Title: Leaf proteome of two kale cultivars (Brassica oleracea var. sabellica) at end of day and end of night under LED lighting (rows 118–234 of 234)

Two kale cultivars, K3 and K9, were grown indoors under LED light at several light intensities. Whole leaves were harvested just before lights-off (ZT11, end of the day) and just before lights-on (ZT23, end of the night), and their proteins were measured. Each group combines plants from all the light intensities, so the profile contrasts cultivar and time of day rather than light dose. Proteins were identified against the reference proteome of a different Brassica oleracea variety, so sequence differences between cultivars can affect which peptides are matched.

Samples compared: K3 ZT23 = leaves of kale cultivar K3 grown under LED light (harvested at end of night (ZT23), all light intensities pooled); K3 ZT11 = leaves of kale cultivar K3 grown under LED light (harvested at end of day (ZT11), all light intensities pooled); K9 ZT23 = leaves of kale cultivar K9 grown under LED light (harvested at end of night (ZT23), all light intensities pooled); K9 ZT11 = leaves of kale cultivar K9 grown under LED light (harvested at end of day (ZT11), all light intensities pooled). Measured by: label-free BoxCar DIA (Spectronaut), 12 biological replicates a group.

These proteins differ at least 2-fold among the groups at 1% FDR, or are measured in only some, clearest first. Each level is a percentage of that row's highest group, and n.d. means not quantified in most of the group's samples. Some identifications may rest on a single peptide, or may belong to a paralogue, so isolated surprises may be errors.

• A0A0D3A5Y4 PNP_UDP_1 domain-containing protein — K3 ZT23 = 36, K3 ZT11 = 100, K9 ZT23 = 13, K9 ZT11 = n.d.
• A0A0D3BMX6 Amine oxidase — K3 ZT23 = 45, K3 ZT11 = 18, K9 ZT23 = 100, K9 ZT11 = 88
• A0A0D3B5D5 RRM domain-containing protein — K3 ZT23 = 100, K3 ZT11 = 70, K9 ZT23 = 62, K9 ZT11 = 40
• A0A0D3E0G6 Prohibitin — K3 ZT23 = 67, K3 ZT11 = 100, K9 ZT23 = 46, K9 ZT11 = 71
• A0A0D3CN30 Usp domain-containing protein — K3 ZT23 = 98, K3 ZT11 = 100, K9 ZT23 = n.d., K9 ZT11 = 38
• A0A0D3EH12 Uncharacterized protein — K3 ZT23 = 73, K3 ZT11 = 24, K9 ZT23 = 100, K9 ZT11 = 25
• A0A0D3DGW9 Defensin-like protein — K3 ZT23 = 50, K3 ZT11 = 100, K9 ZT23 = 18, K9 ZT11 = 32
• A0A0D3B2X7 Uncharacterized protein — K3 ZT23 = 100, K3 ZT11 = 71, K9 ZT23 = 94, K9 ZT11 = 23
• A0A0D3EBK7 L-arabinokinase — K3 ZT23 = 100, K3 ZT11 = 92, K9 ZT23 = 41, K9 ZT11 = 42
• A0A0D3D291 Tim44 domain-containing protein — K3 ZT23 = 78, K3 ZT11 = 20, K9 ZT23 = 100, K9 ZT11 = 39
• A0A0D3D1D7 Peptidase A1 domain-containing protein — K3 ZT23 = 100, K3 ZT11 = 97, K9 ZT23 = 19, K9 ZT11 = 20
• A0A0D3BL95 PLCXc domain-containing protein — K3 ZT23 = 20, K3 ZT11 = 26, K9 ZT23 = 73, K9 ZT11 = 100
• A0A0D3BB02 2,4-dienoyl-CoA reductase [(3E)-enoyl-CoA-producing] — K3 ZT23 = 100, K3 ZT11 = 84, K9 ZT23 = 67, K9 ZT11 = 44
• A0A0D3A7N7 Smr domain-containing protein — K3 ZT23 = 100, K3 ZT11 = 87, K9 ZT23 = 69, K9 ZT11 = 39
• A0A0D2ZWP0 Disease resistance R13L4/SHOC-2-like LRR domain-containing protein — K3 ZT23 = 63, K3 ZT11 = 33, K9 ZT23 = 100, K9 ZT11 = 93
• A0A0D3A1R7 Disease resistance R13L4/SHOC-2-like LRR domain-containing protein — K3 ZT23 = 88, K3 ZT11 = 19, K9 ZT23 = 100, K9 ZT11 = 87
• A0A0D3CK30 Non-specific serine/threonine protein kinase — K3 ZT23 = 100, K3 ZT11 = 92, K9 ZT23 = 31, K9 ZT11 = 32
• A0A0D3C2I5 Superoxide dismutase — K3 ZT23 = 38, K3 ZT11 = 41, K9 ZT23 = 85, K9 ZT11 = 100
• A0A0D3E4F1 2-C-methyl-D-erythritol 2,4-cyclodiphosphate synthase — K3 ZT23 = 28, K3 ZT11 = 26, K9 ZT23 = 100, K9 ZT11 = 73
• A0A0D3CIA6 YGGT family protein — K3 ZT23 = 100, K3 ZT11 = 76, K9 ZT23 = 25, K9 ZT11 = 53
• A0A0D3AXT8 Vegetative storage protein — K3 ZT23 = 100, K3 ZT11 = 65, K9 ZT23 = 21, K9 ZT11 = n.d.
• A0A0D3CKZ0 GTP-binding protein EngA — K3 ZT23 = 100, K3 ZT11 = 51, K9 ZT23 = 69, K9 ZT11 = 31
• A0A0D3C825 Acyl-coenzyme A oxidase — K3 ZT23 = 45, K3 ZT11 = 37, K9 ZT23 = 94, K9 ZT11 = 100
• A0A0D3CU36 GATA-type transcription activator N-terminal domain-containing protein — K3 ZT23 = 29, K3 ZT11 = 19, K9 ZT23 = 89, K9 ZT11 = 100
• A0A0D3B5V1 Jacalin-type lectin domain-containing protein — K3 ZT23 = 38, K3 ZT11 = 37, K9 ZT23 = 97, K9 ZT11 = 100
• A0A0D3BT65 Poly [ADP-ribose] polymerase — K3 ZT23 = 45, K3 ZT11 = 58, K9 ZT23 = 93, K9 ZT11 = 100
• A0A0D3BMI5 tRNA-5-taurinomethyluridine 2-sulfurtransferase — K3 ZT23 = 100, K3 ZT11 = 88, K9 ZT23 = 36, K9 ZT11 = 22
• A0A0D3ALW2 DEK_C domain-containing protein — K3 ZT23 = 74, K3 ZT11 = 20, K9 ZT23 = 100, K9 ZT11 = 78
• A0A0D3C3A5 CGL160/ATPI domain-containing protein — K3 ZT23 = 100, K3 ZT11 = 43, K9 ZT23 = 62, K9 ZT11 = 32
• A0A0D3E3H1 Nucleosome assembly protein — K3 ZT23 = 85, K3 ZT11 = 49, K9 ZT23 = 100, K9 ZT11 = 94
• A0A0D3AE18 SAM_MT_RSMB_NOP domain-containing protein — K3 ZT23 = 100, K3 ZT11 = 80, K9 ZT23 = 47, K9 ZT11 = 49
• A0A0D3AQU1 Endoglucanase — K3 ZT23 = 62, K3 ZT11 = 28, K9 ZT23 = 100, K9 ZT11 = 96
• A0A0D3DIR2 Uncharacterized protein — K3 ZT23 = 56, K3 ZT11 = 28, K9 ZT23 = 92, K9 ZT11 = 100
• A0A0D3DJT5 Protein kinase domain-containing protein — K3 ZT23 = 24, K3 ZT11 = 34, K9 ZT23 = 100, K9 ZT11 = 42
• A0A0D3ARR0 Phosphoglycerate kinase — K3 ZT23 = 100, K3 ZT11 = 99, K9 ZT23 = 59, K9 ZT11 = 49
• A0A0D3DJ66 Aldo_ket_red domain-containing protein — K3 ZT23 = 50, K3 ZT11 = 72, K9 ZT23 = 93, K9 ZT11 = 100
• A0A0D3DMQ9 MHD domain-containing protein — K3 ZT23 = 100, K3 ZT11 = 28, K9 ZT23 = 83, K9 ZT11 = 49
• A0A0D3B9N6 Amine oxidase domain-containing protein — K3 ZT23 = 100, K3 ZT11 = 75, K9 ZT23 = 45, K9 ZT11 = 38
• A0A0D3D0B2 Uncharacterized protein — K3 ZT23 = 38, K3 ZT11 = 47, K9 ZT23 = 75, K9 ZT11 = 100
• A0A0D3C103 SUMO-activating enzyme subunit — K3 ZT23 = 75, K3 ZT11 = 36, K9 ZT23 = 100, K9 ZT11 = 75
• A0A0D3AWY9 acetyl-CoA C-acyltransferase — K3 ZT23 = 44, K3 ZT11 = 26, K9 ZT23 = 100, K9 ZT11 = 68
• A0A0D3C702 60S acidic ribosomal protein P1 — K3 ZT23 = 49, K3 ZT11 = 100, K9 ZT23 = 39, K9 ZT11 = 82
• A0A0D3B5T3 Uncharacterized protein — K3 ZT23 = 75, K3 ZT11 = 100, K9 ZT23 = 44, K9 ZT11 = 66
• A0A0D3CNE3 Alpha-dioxygenase 1 — K3 ZT23 = 36, K3 ZT11 = 27, K9 ZT23 = 92, K9 ZT11 = 100
• A0A0D3BA08 Peptidyl-prolyl cis-trans isomerase — K3 ZT23 = 45, K3 ZT11 = 45, K9 ZT23 = 100, K9 ZT11 = 90
• A0A0D3D9H5 RimM N-terminal domain-containing protein — K3 ZT23 = 100, K3 ZT11 = 71, K9 ZT23 = 56, K9 ZT11 = 44
• A0A0D3DF35 GST C-terminal domain-containing protein — K3 ZT23 = 38, K3 ZT11 = 65, K9 ZT23 = 94, K9 ZT11 = 100
• A0A0D3CDJ3 RNA helicase — K3 ZT23 = 43, K3 ZT11 = 37, K9 ZT23 = 100, K9 ZT11 = 69
• A0A0D3DK64 Lipase_3 domain-containing protein — K3 ZT23 = 47, K3 ZT11 = 26, K9 ZT23 = 100, K9 ZT11 = 80
• A0A0D3EA58 ZnF_CDGSH domain-containing protein — K3 ZT23 = 100, K3 ZT11 = 99, K9 ZT23 = 77, K9 ZT11 = 25
• A0A0D3DZN0 Beta-amylase — K3 ZT23 = 74, K3 ZT11 = 100, K9 ZT23 = 49, K9 ZT11 = 57
• A0A0D3BNQ3 CAAD domain-containing protein — K3 ZT23 = 95, K3 ZT11 = 100, K9 ZT23 = 47, K9 ZT11 = 45
• A0A0D3CJI6 Kinesin motor domain-containing protein — K3 ZT23 = 100, K3 ZT11 = 38, K9 ZT23 = 100, K9 ZT11 = 87
• A0A0D2ZSH7 Cytochrome P450 — K3 ZT23 = 100, K3 ZT11 = 48, K9 ZT23 = 30, K9 ZT11 = 35
• A0A0D3CQU2 Lipase_GDSL domain-containing protein — K3 ZT23 = 42, K3 ZT11 = 52, K9 ZT23 = 77, K9 ZT11 = 100
• A0A0D3BQU6 Non-specific lipid-transfer protein — K3 ZT23 = 100, K3 ZT11 = 82, K9 ZT23 = 26, K9 ZT11 = 38
• A0A0D3BF47 CN hydrolase domain-containing protein — K3 ZT23 = 90, K3 ZT11 = 28, K9 ZT23 = 100, K9 ZT11 = 35
• A0A0D3B541 RNA helicase — K3 ZT23 = 85, K3 ZT11 = 70, K9 ZT23 = 100, K9 ZT11 = 32
• A0A0D3DJL7 ResB-like domain-containing protein — K3 ZT23 = 100, K3 ZT11 = 70, K9 ZT23 = 66, K9 ZT11 = 47
• A0A0D3CAE7 Pinin_SDK_memA domain-containing protein — K3 ZT23 = 100, K3 ZT11 = 26, K9 ZT23 = 62, K9 ZT11 = 42
• A0A0D3CGT9 UV-B-induced protein At3g17800, chloroplastic — K3 ZT23 = 85, K3 ZT11 = 100, K9 ZT23 = 48, K9 ZT11 = 58
• A0A0D3CPP3 AA_TRNA_LIGASE_II_ALA domain-containing protein — K3 ZT23 = 54, K3 ZT11 = 44, K9 ZT23 = 78, K9 ZT11 = 100
• A0A0D3A662 Superoxide dismutase — K3 ZT23 = 100, K3 ZT11 = 99, K9 ZT23 = 88, K9 ZT11 = 43
• A0A0D3DIT0 Nicotiana lesion-inducing like — K3 ZT23 = 46, K3 ZT11 = 27, K9 ZT23 = 100, K9 ZT11 = 42
• A0A0D3BX89 AA_kinase domain-containing protein — K3 ZT23 = 100, K3 ZT11 = 42, K9 ZT23 = 52, K9 ZT11 = 29
• A0A0D3A7W7 Glycosyltransferase — K3 ZT23 = 50, K3 ZT11 = 61, K9 ZT23 = 100, K9 ZT11 = 98
• A0A0D2ZXS4 GGACT domain-containing protein — K3 ZT23 = 44, K3 ZT11 = 59, K9 ZT23 = 100, K9 ZT11 = 88
• A0A0D3DDE6 AMP-dependent synthetase/ligase domain-containing protein — K3 ZT23 = 47, K3 ZT11 = 51, K9 ZT23 = 100, K9 ZT11 = 95
• A0A0D3DUU2 Aquaporin — K3 ZT23 = 45, K3 ZT11 = 49, K9 ZT23 = 79, K9 ZT11 = 100
• A0A0D3CV30 PCI domain-containing protein — K3 ZT23 = 71, K3 ZT11 = 50, K9 ZT23 = 100, K9 ZT11 = 35
• A0A0D3D1P0 Bulb-type lectin domain-containing protein — K3 ZT23 = 44, K3 ZT11 = 69, K9 ZT23 = 82, K9 ZT11 = 100
• A0A0D3C6P7 SMP-30/Gluconolactonase/LRE-like region domain-containing protein — K3 ZT23 = 60, K3 ZT11 = 37, K9 ZT23 = 100, K9 ZT11 = 99
• A0A0D3DVH2 DUF2012 domain-containing protein — K3 ZT23 = 80, K3 ZT11 = 100, K9 ZT23 = 29, K9 ZT11 = 33
• A0A0D3C5M2 Methyltransf_11 domain-containing protein — K3 ZT23 = 34, K3 ZT11 = 60, K9 ZT23 = 79, K9 ZT11 = 100
• A0A0D3CHI6 Glycosyltransferase — K3 ZT23 = 60, K3 ZT11 = 33, K9 ZT23 = 100, K9 ZT11 = 48
• A0A0D3CHA9 60S ribosomal protein L27 — K3 ZT23 = 40, K3 ZT11 = 34, K9 ZT23 = 100, K9 ZT11 = 78
• A0A0D3A8H2 33 kDa subunit of oxygen evolving system of photosystem II — K3 ZT23 = 100, K3 ZT11 = 91, K9 ZT23 = 50, K9 ZT11 = 49
• A0A0D3BQE8 Aamy domain-containing protein — K3 ZT23 = 88, K3 ZT11 = 100, K9 ZT23 = 64, K9 ZT11 = 46
• A0A0D3C3X8 MORF/ORRM1/DAG-like MORF domain-containing protein — K3 ZT23 = 100, K3 ZT11 = 30, K9 ZT23 = 60, K9 ZT11 = 38
• A0A0D3E2T7 Uncharacterized protein — K3 ZT23 = 100, K3 ZT11 = 33, K9 ZT23 = 94, K9 ZT11 = 72
• A0A0D3D5N6 Uncharacterized protein — K3 ZT23 = 100, K3 ZT11 = 62, K9 ZT23 = 84, K9 ZT11 = 49
• A0A0D3A1L0 NYN domain-containing protein — K3 ZT23 = 58, K3 ZT11 = 48, K9 ZT23 = 100, K9 ZT11 = 88
• A0A0D3CPC2 RRM domain-containing protein — K3 ZT23 = 58, K3 ZT11 = 31, K9 ZT23 = 100, K9 ZT11 = 52
• A0A0D3B998 RNase H domain-containing protein — K3 ZT23 = 50, K3 ZT11 = 49, K9 ZT23 = 94, K9 ZT11 = 100
• A0A0D3BAU2 ML domain-containing protein — K3 ZT23 = 44, K3 ZT11 = 56, K9 ZT23 = 79, K9 ZT11 = 100
• A0A0D3BDN8 SCP domain-containing protein — K3 ZT23 = 33, K3 ZT11 = 35, K9 ZT23 = 100, K9 ZT11 = 90
• A0A0D3E2P3 Era-type G domain-containing protein — K3 ZT23 = 100, K3 ZT11 = 83, K9 ZT23 = 63, K9 ZT11 = 45
• A0A0D3CMX0 CCT-theta — K3 ZT23 = 41, K3 ZT11 = 50, K9 ZT23 = 100, K9 ZT11 = 98
• A0A0D3CRG6 Complex III subunit II — K3 ZT23 = 67, K3 ZT11 = 100, K9 ZT23 = 47, K9 ZT11 = 71
• A0A0D3DBR3 Glucose-1-phosphate adenylyltransferase — K3 ZT23 = 100, K3 ZT11 = 83, K9 ZT23 = 45, K9 ZT11 = 58
• A0A0D3A018 Large ribosomal subunit protein bL33c — K3 ZT23 = 74, K3 ZT11 = 100, K9 ZT23 = 47, K9 ZT11 = 63
• A0A0D3DEJ0 Cupin_2 domain-containing protein — K3 ZT23 = 43, K3 ZT11 = 36, K9 ZT23 = 100, K9 ZT11 = 96
• A0A0D3DHE4 CXXC motif containing zinc binding protein — K3 ZT23 = 50, K3 ZT11 = 37, K9 ZT23 = 100, K9 ZT11 = 77
• A0A0D3AV07 Tudor domain-containing protein — K3 ZT23 = 64, K3 ZT11 = 34, K9 ZT23 = 100, K9 ZT11 = 54
• A0A0D3A512 Peroxidase — K3 ZT23 = 37, K3 ZT11 = 100, K9 ZT23 = 42, K9 ZT11 = 96
• A0A0D3E235 RCC1-like domain-containing protein — K3 ZT23 = 42, K3 ZT11 = 58, K9 ZT23 = 100, K9 ZT11 = 96
• A0A0D3CD25 Sinigrinase — K3 ZT23 = 61, K3 ZT11 = 45, K9 ZT23 = 100, K9 ZT11 = 78
• A0A0D2ZV31 RRM domain-containing protein — K3 ZT23 = 56, K3 ZT11 = 41, K9 ZT23 = 100, K9 ZT11 = 81
• A0A0D3B9F1 14_3_3 domain-containing protein — K3 ZT23 = 39, K3 ZT11 = 38, K9 ZT23 = 100, K9 ZT11 = 43
• A0A0D3CE57 PALP domain-containing protein — K3 ZT23 = 100, K3 ZT11 = 71, K9 ZT23 = 63, K9 ZT11 = 45
• A0A0D3B284 F-box domain-containing protein — K3 ZT23 = 100, K3 ZT11 = 57, K9 ZT23 = 68, K9 ZT11 = 46
• A0A0D3BHQ4 Uncharacterized protein — K3 ZT23 = 67, K3 ZT11 = 91, K9 ZT23 = 100, K9 ZT11 = 42
• A0A0D3C4M8 Xyloglucan endotransglucosylase/hydrolase — K3 ZT23 = 47, K3 ZT11 = 47, K9 ZT23 = 94, K9 ZT11 = 100
• A0A0D2ZVD2 Receptor-like serine/threonine-protein kinase — K3 ZT23 = 52, K3 ZT11 = 48, K9 ZT23 = 97, K9 ZT11 = 100
• A0A0D3BFI2 Metallophos domain-containing protein — K3 ZT23 = 57, K3 ZT11 = 43, K9 ZT23 = 100, K9 ZT11 = 82
• A0A0D3ECE9 Epimerase domain-containing protein — K3 ZT23 = 45, K3 ZT11 = 47, K9 ZT23 = 100, K9 ZT11 = 60
• A0A0D3EAU2 Probable bifunctional methylthioribulose-1-phosphate dehydratase/enolase-phosphatase E1 — K3 ZT23 = 60, K3 ZT11 = 44, K9 ZT23 = 100, K9 ZT11 = 80
• A0A0D3DXK9 Protein SDA1 — K3 ZT23 = 58, K3 ZT11 = 46, K9 ZT23 = 100, K9 ZT11 = 69
• A0A0D3AF23 DUF642 domain-containing protein — K3 ZT23 = 61, K3 ZT11 = 48, K9 ZT23 = 100, K9 ZT11 = 60
• A0A0D3AFE0 Germin-like protein — K3 ZT23 = 100, K3 ZT11 = n.d., K9 ZT23 = 54, K9 ZT11 = 43
• A0A0D3C8H8 WH1 domain-containing protein — K3 ZT23 = 73, K3 ZT11 = 49, K9 ZT23 = 100, K9 ZT11 = 63
• A0A0D3BYX8 Inosine triphosphate pyrophosphatase — K3 ZT23 = 100, K3 ZT11 = 65, K9 ZT23 = 52, K9 ZT11 = 45
• A0A0D3DHI1 Dynamin-type G domain-containing protein — K3 ZT23 = 73, K3 ZT11 = 46, K9 ZT23 = 100, K9 ZT11 = 81
• A0A0D3ATT8 Photosynthetic NDH subunit of subcomplex B 5, chloroplastic — K3 ZT23 = 100, K3 ZT11 = 49, K9 ZT23 = 92, K9 ZT11 = 49
• A0A0D3B3R3 Protein-serine/threonine phosphatase — K3 ZT23 = 81, K3 ZT11 = 49, K9 ZT23 = 100, K9 ZT11 = 70
• A0A0D3B7F5 3-hydroxy-3-methylglutarate-CoA lyase — K3 ZT23 = 49, K3 ZT11 = 51, K9 ZT23 = 100, K9 ZT11 = 59
• A0A0D3DRC8 AB hydrolase-1 domain-containing protein — K3 ZT23 = 100, K3 ZT11 = 62, K9 ZT23 = 97, K9 ZT11 = 50